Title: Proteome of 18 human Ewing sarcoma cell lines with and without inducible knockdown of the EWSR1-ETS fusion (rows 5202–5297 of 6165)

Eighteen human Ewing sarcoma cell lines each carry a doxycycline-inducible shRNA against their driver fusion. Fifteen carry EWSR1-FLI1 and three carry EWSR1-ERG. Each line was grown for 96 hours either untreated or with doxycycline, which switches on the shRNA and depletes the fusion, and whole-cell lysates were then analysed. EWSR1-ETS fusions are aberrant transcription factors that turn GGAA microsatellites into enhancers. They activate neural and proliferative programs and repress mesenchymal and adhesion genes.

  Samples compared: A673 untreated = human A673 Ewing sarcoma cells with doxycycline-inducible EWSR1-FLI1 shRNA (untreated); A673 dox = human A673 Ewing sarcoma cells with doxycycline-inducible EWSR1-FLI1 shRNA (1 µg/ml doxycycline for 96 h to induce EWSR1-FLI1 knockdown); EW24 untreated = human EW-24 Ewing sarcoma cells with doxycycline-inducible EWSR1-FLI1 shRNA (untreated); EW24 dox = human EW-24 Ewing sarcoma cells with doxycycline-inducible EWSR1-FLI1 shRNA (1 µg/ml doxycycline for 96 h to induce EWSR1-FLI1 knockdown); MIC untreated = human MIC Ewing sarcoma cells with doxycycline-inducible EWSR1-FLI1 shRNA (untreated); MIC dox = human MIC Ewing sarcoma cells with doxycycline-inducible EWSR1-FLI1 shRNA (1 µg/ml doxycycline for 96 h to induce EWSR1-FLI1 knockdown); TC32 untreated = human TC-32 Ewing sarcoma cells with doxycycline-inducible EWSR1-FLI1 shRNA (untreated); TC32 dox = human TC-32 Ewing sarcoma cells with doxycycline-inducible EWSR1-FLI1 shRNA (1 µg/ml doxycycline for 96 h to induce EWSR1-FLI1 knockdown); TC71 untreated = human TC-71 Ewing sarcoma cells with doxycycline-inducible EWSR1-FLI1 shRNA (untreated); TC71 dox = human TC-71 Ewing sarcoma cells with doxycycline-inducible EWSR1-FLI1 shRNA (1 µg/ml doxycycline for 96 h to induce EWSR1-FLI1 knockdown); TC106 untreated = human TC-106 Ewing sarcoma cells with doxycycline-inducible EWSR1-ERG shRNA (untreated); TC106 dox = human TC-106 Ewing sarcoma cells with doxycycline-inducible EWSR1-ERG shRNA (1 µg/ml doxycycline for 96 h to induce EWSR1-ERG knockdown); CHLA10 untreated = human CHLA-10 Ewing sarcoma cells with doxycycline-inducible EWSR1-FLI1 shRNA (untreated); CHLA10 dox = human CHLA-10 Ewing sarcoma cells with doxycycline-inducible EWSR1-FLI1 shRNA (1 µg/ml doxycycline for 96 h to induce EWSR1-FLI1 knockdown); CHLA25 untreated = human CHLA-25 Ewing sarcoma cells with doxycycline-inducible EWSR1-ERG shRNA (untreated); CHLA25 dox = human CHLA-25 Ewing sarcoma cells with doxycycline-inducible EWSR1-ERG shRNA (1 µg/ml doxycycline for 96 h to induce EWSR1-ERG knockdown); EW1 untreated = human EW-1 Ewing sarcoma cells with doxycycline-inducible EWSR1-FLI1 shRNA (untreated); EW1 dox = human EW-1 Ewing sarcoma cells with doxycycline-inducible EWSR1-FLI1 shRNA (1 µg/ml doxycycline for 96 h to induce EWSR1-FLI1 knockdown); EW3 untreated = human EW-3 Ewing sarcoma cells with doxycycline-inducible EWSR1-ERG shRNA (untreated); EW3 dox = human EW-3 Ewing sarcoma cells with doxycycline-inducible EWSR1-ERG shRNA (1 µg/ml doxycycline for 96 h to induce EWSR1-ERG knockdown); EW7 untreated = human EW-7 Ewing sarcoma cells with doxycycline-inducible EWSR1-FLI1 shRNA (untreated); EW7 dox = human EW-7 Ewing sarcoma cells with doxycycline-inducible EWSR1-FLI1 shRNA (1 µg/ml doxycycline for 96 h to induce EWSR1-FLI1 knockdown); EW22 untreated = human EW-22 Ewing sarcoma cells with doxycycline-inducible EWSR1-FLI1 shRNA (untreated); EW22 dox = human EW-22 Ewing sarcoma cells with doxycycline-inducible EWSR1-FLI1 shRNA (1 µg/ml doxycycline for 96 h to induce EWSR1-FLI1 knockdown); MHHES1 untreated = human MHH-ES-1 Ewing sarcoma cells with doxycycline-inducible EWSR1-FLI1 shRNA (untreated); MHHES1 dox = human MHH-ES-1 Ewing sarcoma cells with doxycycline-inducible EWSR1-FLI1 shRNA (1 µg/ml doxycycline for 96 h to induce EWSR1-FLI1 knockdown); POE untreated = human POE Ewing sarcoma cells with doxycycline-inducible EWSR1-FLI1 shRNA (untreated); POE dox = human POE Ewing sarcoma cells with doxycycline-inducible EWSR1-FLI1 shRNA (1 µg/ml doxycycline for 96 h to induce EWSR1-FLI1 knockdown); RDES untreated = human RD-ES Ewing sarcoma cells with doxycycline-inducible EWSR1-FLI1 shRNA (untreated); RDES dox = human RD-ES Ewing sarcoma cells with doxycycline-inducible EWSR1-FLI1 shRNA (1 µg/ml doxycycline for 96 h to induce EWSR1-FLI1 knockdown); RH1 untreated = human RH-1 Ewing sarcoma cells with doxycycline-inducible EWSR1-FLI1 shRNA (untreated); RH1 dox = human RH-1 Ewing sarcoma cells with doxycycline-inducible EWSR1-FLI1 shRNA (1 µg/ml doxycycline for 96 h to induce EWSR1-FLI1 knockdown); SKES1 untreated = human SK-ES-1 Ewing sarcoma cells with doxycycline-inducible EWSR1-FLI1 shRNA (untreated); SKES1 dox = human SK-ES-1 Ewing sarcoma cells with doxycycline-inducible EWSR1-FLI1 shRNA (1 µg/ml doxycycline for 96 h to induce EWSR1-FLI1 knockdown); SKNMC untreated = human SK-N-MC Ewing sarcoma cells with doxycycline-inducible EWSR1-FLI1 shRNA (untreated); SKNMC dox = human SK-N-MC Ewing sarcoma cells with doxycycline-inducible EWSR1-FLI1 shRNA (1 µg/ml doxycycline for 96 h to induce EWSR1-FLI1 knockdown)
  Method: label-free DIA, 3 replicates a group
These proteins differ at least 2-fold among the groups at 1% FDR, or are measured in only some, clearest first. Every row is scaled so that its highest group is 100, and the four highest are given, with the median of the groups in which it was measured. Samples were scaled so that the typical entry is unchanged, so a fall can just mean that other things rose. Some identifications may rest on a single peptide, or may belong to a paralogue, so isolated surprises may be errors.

Gene	Protein	Levels
IFI44	Interferon-induced protein 44	EW22 untreated (100), EW22 dox (46), EW3 untreated (34), EW3 dox (11)
PLSCR3	Phospholipid scramblase 3	A673 dox (100), EW3 dox (92), TC32 dox (68), CHLA10 dox (64), median of 10 (46)
HAUS6	HAUS augmin-like complex subunit 6	MIC untreated (100), MIC dox (93), EW3 untreated (44), EW3 dox (19)
SAP30	Histone deacetylase complex subunit SAP30	TC106 dox (100), TC106 untreated (99), EW3 dox (71), RDES dox (68), median of 20 (60)
JADE3	Protein Jade-3	RH1 dox (100), RH1 untreated (99), A673 untreated (13), EW24 untreated (8), median of 6 (8)
TRAP1	Heat shock protein 75 kDa, mitochondrial	TC106 dox (100), MIC dox (95), TC106 untreated (93), MIC untreated (91), median of 36 (76)
TMEM63B	Mechanosensitive cation channel TMEM63B	CHLA10 dox (100), CHLA10 untreated (87), EW3 dox (63), EW3 untreated (34), median of 6 (34)
PTGR3	Prostaglandin reductase 3	EW1 dox (100), EW3 dox (85), EW7 dox (65), EW24 dox (57), median of 12 (24)
TAF1	Transcription initiation factor TFIID subunit 1	TC32 untreated (100), RH1 untreated (97), RDES untreated (96), MHHES1 untreated (93), median of 36 (60)
TRIOBP	TRIO and F-actin-binding protein	MHHES1 dox (100), MHHES1 untreated (75), RDES dox (39), POE dox (31), median of 6 (31)
GLMP	Glycosylated lysosomal membrane protein	EW7 dox (100), EW7 untreated (68), TC32 untreated (57), TC32 dox (50), median of 12 (44)
RSBN1L	Lysine-specific demethylase RSBN1L	TC106 untreated (100), TC106 dox (98), MIC untreated (96), EW1 untreated (89), median of 36 (54)
BET1L	BET1-like protein	CHLA25 dox (100), EW1 dox (99), CHLA25 untreated (97), A673 dox (93), median of 16 (66)
PPCS	Phosphopantothenate--cysteine ligase	TC32 untreated (100), TC32 dox (99), SKNMC untreated (89), TC71 untreated (88), median of 36 (64)
SMARCB1	SWI/SNF-related matrix-associated actin-dependent regulator of chromatin subfamily B member 1	TC71 untreated (100), TC71 dox (75), MIC untreated (74), RH1 dox (74), median of 36 (50)
ACTL6A	Actin-like protein 6A	MIC untreated (100), MIC dox (98), EW1 untreated (89), POE untreated (83), median of 36 (59)
CHP1	Calcineurin B homologous protein 1	EW7 dox (100), MHHES1 dox (92), TC106 dox (81), TC106 untreated (77), median of 16 (68)
COL4A5	Collagen alpha-5(IV) chain	TC106 dox (100), TC106 untreated (42), EW3 untreated (30), EW3 dox (29), median of 6 (29)
RBBP6	E3 ubiquitin-protein ligase RBBP6	MHHES1 dox (100), RDES dox (94), EW24 dox (85), EW24 untreated (75), median of 36 (59)
GGT7	Glutathione hydrolase 7	TC71 dox (100), A673 dox (39), TC71 untreated (38), EW24 untreated (35), median of 6 (35)
POM121C	Nuclear envelope pore membrane protein POM 121C	TC71 dox (100), TC71 untreated (73), SKNMC dox (46), EW1 untreated (40), median of 18 (33)
DDX47	Probable ATP-dependent RNA helicase DDX47	RDES dox (100), MIC dox (93), POE dox (91), EW3 dox (84), median of 36 (55)
MAST4	Microtubule-associated serine/threonine-protein kinase 4	CHLA10 dox (100), CHLA25 untreated (85), CHLA10 untreated (76), TC106 untreated (75), median of 34 (59)
FGD3	FYVE, RhoGEF and PH domain-containing protein 3	MHHES1 untreated (100), CHLA25 untreated (64), CHLA25 dox (56), TC106 dox (55), median of 12 (25)
DGKZ	Diacylglycerol kinase zeta	EW7 dox (100), EW7 untreated (98), RDES untreated (42), A673 untreated (40), median of 8 (38)
GLCCI1	Glucocorticoid-induced transcript 1 protein	EW7 untreated (100), TC106 untreated (94), TC71 untreated (92), EW1 untreated (73), median of 14 (57)
EMC8	ER membrane protein complex subunit 8	TC71 dox (100), EW3 dox (84), EW7 dox (83), EW3 untreated (80), median of 26 (58)
NDUFB5	NADH dehydrogenase [ubiquinone] 1 beta subcomplex subunit 5, mitochondrial	TC71 untreated (100), RH1 dox (97), SKNMC untreated (96), POE untreated (95), median of 36 (73)
BAD	Bcl2-associated agonist of cell death	EW22 dox (100), EW22 untreated (84), A673 dox (67), TC32 dox (32), median of 8 (31)
RUNX3	Runt-related transcription factor 3	CHLA10 untreated (100), CHLA10 dox (63), SKES1 dox (57), EW22 untreated (45), median of 12 (31)
FADS3	Fatty acid desaturase 3	EW7 untreated (100), POE untreated (45), EW7 dox (40), POE dox (13)
STUM	Protein stum homolog	EW3 dox (100), MIC untreated (57), CHLA10 untreated (50), EW3 untreated (38), median of 6 (38)
NPAS2	Neuronal PAS domain-containing protein 2	TC106 dox (100), TC106 untreated (92), EW1 dox (90), SKES1 untreated (83), median of 18 (59)
LBH	Protein LBH	POE dox (100), POE untreated (56), TC32 untreated (23), TC71 untreated (21), median of 8 (20)
RPS24	Small ribosomal subunit protein eS24	TC32 untreated (100), TC32 dox (98), TC71 untreated (89), RH1 dox (88), median of 36 (68)
MAF1	Repressor of RNA polymerase III transcription MAF1 homolog	EW7 untreated (100), RH1 dox (40), RH1 untreated (39), EW7 dox (35), median of 10 (27)
RNF14	E3 ubiquitin-protein ligase RNF14	RDES dox (100), RDES untreated (58), A673 untreated (45), A673 dox (44), median of 8 (34)
TMEM35A	Novel acetylcholine receptor chaperone	CHLA10 dox (100), CHLA10 untreated (63), EW3 dox (36), EW3 untreated (15)
TUBGCP3	Gamma-tubulin complex component 3	CHLA10 dox (100), TC106 dox (69), CHLA25 dox (67), EW24 dox (66), median of 36 (46)
BTAF1	TATA-binding protein-associated factor 172	CHLA10 dox (100), EW1 untreated (88), EW22 untreated (86), EW1 dox (82), median of 36 (50)
PSMB4	Proteasome subunit beta type-4	MIC dox (100), TC106 dox (80), POE dox (69), TC106 untreated (44), median of 36 (29)
ARHGEF12	Rho guanine nucleotide exchange factor 12	TC106 dox (100), TC106 untreated (90), CHLA25 dox (89), A673 dox (77), median of 36 (53)
RAB9A	Ras-related protein Rab-9A	EW22 dox (100), EW22 untreated (99), CHLA25 dox (87), TC32 dox (81), median of 12 (68)
SMARCE1	SWI/SNF-related matrix-associated actin-dependent regulator of chromatin subfamily E member 1	MIC untreated (100), EW3 untreated (97), EW7 untreated (92), RH1 untreated (91), median of 36 (59)
ELP6	Elongator complex protein 6	EW7 untreated (100), EW24 untreated (96), A673 untreated (89), EW7 dox (84), median of 24 (66)
CPNE8	Copine-8	RDES dox (100), EW7 dox (90), A673 dox (87), RDES untreated (83), median of 26 (68)
NOB1	RNA-binding protein NOB1	EW22 dox (100), CHLA25 dox (93), TC71 untreated (92), EW22 untreated (82), median of 36 (38)
CAMK2G	Calcium/calmodulin-dependent protein kinase type II subunit gamma	A673 dox (100), EW24 untreated (95), A673 untreated (95), POE untreated (91), median of 32 (61)
NSD1	Histone-lysine N-methyltransferase, H3 lysine-36 specific	CHLA10 dox (100), CHLA10 untreated (79), TC106 untreated (68), CHLA25 untreated (67), median of 10 (61)
RBSN	Rabenosyn-5	POE dox (100), POE untreated (95), EW3 untreated (68), EW3 dox (58), median of 8 (45)
IFRD1	Interferon-related developmental regulator 1	RDES untreated (100), RDES dox (66), A673 dox (64), A673 untreated (55), median of 6 (55)
HNRNPK	Heterogeneous nuclear ribonucleoprotein K	CHLA10 dox (100), EW3 dox (93), CHLA10 untreated (91), EW3 untreated (90), median of 36 (73)
NPC1	NPC intracellular cholesterol transporter 1	TC32 untreated (100), TC32 dox (92), EW24 dox (89), EW24 untreated (78), median of 14 (56)
PRKCH	Protein kinase C eta type	TC71 untreated (100), SKNMC dox (92), SKNMC untreated (74), EW7 untreated (69), median of 20 (62)
SNRPG	Small nuclear ribonucleoprotein G	TC106 dox (100), TC106 untreated (74), TC71 dox (67), TC32 untreated (58), median of 14 (33)
FMNL2	Formin-like protein 2	TC32 dox (100), TC32 untreated (89), EW3 dox (17), RDES untreated (11), median of 6 (11)
RXRB	Retinoic acid receptor RXR-beta	EW7 untreated (100), POE dox (100), EW7 dox (96), EW3 dox (92), median of 26 (74)
JTB	Protein JTB	EW7 dox (100), EW7 untreated (97), RH1 dox (71), RH1 untreated (71), median of 10 (58)
NOP56	Nucleolar protein 56	MIC untreated (100), EW22 dox (91), TC71 untreated (89), MIC dox (88), median of 36 (67)
TMEM259	Membralin	CHLA10 dox (100), A673 untreated (94), POE untreated (94), RH1 untreated (93), median of 30 (67)
NUFIP1	FMR1-interacting protein NUFIP1	TC71 untreated (100), TC71 dox (60), EW24 untreated (14), EW24 dox (10)
URB2	Unhealthy ribosome biogenesis protein 2 homolog	EW1 untreated (100), MIC untreated (92), EW1 dox (91), TC32 untreated (91), median of 36 (70)
TFPI	Tissue factor pathway inhibitor	A673 dox (100), RDES dox (50), A673 untreated (24), RDES untreated (17)
SLC33A1	Acetyl-coenzyme A transporter 1	EW1 dox (100), EW1 untreated (87), A673 dox (54), EW22 dox (45), median of 8 (41)
TULP3	Tubby-related protein 3	CHLA25 dox (100), CHLA25 untreated (94), SKES1 untreated (83), POE untreated (65), median of 10 (61)
S100A4	Protein S100-A4	EW7 dox (100), EW7 untreated (33), TC106 dox (21), A673 dox (15), median of 8 (11)
SNX15	Sorting nexin-15	SKNMC untreated (100), SKNMC dox (89), A673 dox (49), EW3 dox (47), median of 8 (41)
CAMSAP2	Calmodulin-regulated spectrin-associated protein 2	EW3 dox (100), CHLA10 untreated (96), EW3 untreated (92), EW7 dox (90), median of 36 (70)
MFAP2	Microfibrillar-associated protein 2	A673 untreated (100), A673 dox (77), CHLA10 dox (62), RH1 untreated (42), median of 14 (29)
UQCC2	Ubiquinol-cytochrome c reductase complex assembly factor 2	CHLA25 untreated (100), EW22 untreated (91), EW7 dox (88), EW22 dox (86), median of 26 (57)
DKC1	H/ACA ribonucleoprotein complex subunit DKC1	EW22 dox (100), EW22 untreated (92), TC71 untreated (87), MHHES1 dox (81), median of 36 (61)
GSTA2	Glutathione S-transferase A2	TC71 dox (100), TC106 dox (76), CHLA25 dox (73), TC106 untreated (71), median of 34 (42)
CACUL1	CDK2-associated and cullin domain-containing protein 1	TC32 untreated (100), SKNMC untreated (89), MHHES1 untreated (87), RDES untreated (84), median of 36 (59)
CPSF7	Cleavage and polyadenylation specificity factor subunit 7	MIC dox (100), EW7 dox (53), RDES dox (50), TC32 dox (48), median of 36 (17)
PPP1CB	Serine/threonine-protein phosphatase PP1-beta catalytic subunit	EW3 dox (100), EW24 untreated (99), EW7 untreated (93), EW7 dox (92), median of 36 (72)
ZNF281	Zinc finger protein 281	EW24 dox (100), EW24 untreated (88), MHHES1 untreated (83), MHHES1 dox (76), median of 24 (36)
WDR35	WD repeat-containing protein 35	EW1 dox (100), EW1 untreated (88), RH1 untreated (63), RH1 dox (61), median of 8 (29)
DDX41	Probable ATP-dependent RNA helicase DDX41	TC71 untreated (100), TC71 dox (79), SKNMC dox (74), SKNMC untreated (72), median of 36 (42)
BRK1	Protein BRICK1	TC106 dox (100), TC106 untreated (71), CHLA25 untreated (50), EW7 dox (49), median of 12 (29)
CNTNAP2	Contactin-associated protein-like 2	RH1 untreated (100), RDES dox (87), RH1 dox (87), RDES untreated (72), median of 10 (56)
RBM25	RNA-binding protein 25	CHLA10 dox (100), CHLA10 untreated (97), MIC untreated (89), MIC dox (87), median of 36 (72)
DGAT1	Diacylglycerol O-acyltransferase 1	CHLA10 dox (100), EW24 dox (79), CHLA10 untreated (77), EW24 untreated (75), median of 36 (58)
AFF1	AF4/FMR2 family member 1	TC106 dox (100), TC106 untreated (70), TC71 dox (63), CHLA10 untreated (60), median of 20 (46)
GTF3A	Transcription factor IIIA	TC71 untreated (100), TC32 untreated (76), SKNMC untreated (76), TC32 dox (69), median of 12 (56)
OSCP1	Protein OSCP1	MIC untreated (100), MIC dox (90), SKES1 untreated (34), SKES1 dox (24), median of 6 (24)
ADPRH	ADP-ribosylhydrolase ARH1	CHLA10 dox (100), TC106 dox (62), EW24 untreated (62), MIC dox (49), median of 34 (20)
RTF2	Replication termination factor 2	TC106 dox (100), TC106 untreated (93), CHLA10 dox (83), EW7 untreated (82), median of 36 (59)
TUSC3	Dolichyl-diphosphooligosaccharide--protein glycosyltransferase subunit TUSC3	CHLA10 dox (100), TC106 dox (93), EW24 dox (93), TC106 untreated (90), median of 36 (47)
NRCAM	Neuronal cell adhesion molecule	CHLA10 dox (100), A673 dox (66), CHLA10 untreated (48), RDES dox (38), median of 8 (38)
PDK1	[Pyruvate dehydrogenase (acetyl-transferring)] kinase isozyme 1, mitochondrial	EW7 dox (100), EW7 untreated (85), TC71 untreated (23), TC71 dox (10)
STEAP3	Metalloreductase STEAP3	EW7 untreated (100), EW7 dox (35), POE untreated (32), POE dox (18)
INPP5K	Inositol polyphosphate 5-phosphatase K	SKNMC untreated (100), SKNMC dox (93), A673 untreated (92), A673 dox (81), median of 8 (68)
PELO	Protein pelota homolog	EW1 untreated (100), RDES untreated (96), EW1 dox (91), RDES dox (90), median of 36 (74)
APOOL	MICOS complex subunit MIC27	EW7 dox (100), EW7 untreated (96), CHLA10 untreated (84), TC106 untreated (72), median of 34 (47)
L3HYPDH	Trans-3-hydroxy-L-proline dehydratase	A673 dox (100), EW7 dox (98), RDES untreated (89), RDES dox (84), median of 18 (57)
RPS12	Small ribosomal subunit protein eS12	TC32 untreated (100), TC106 untreated (96), TC106 dox (89), TC71 dox (87), median of 36 (55)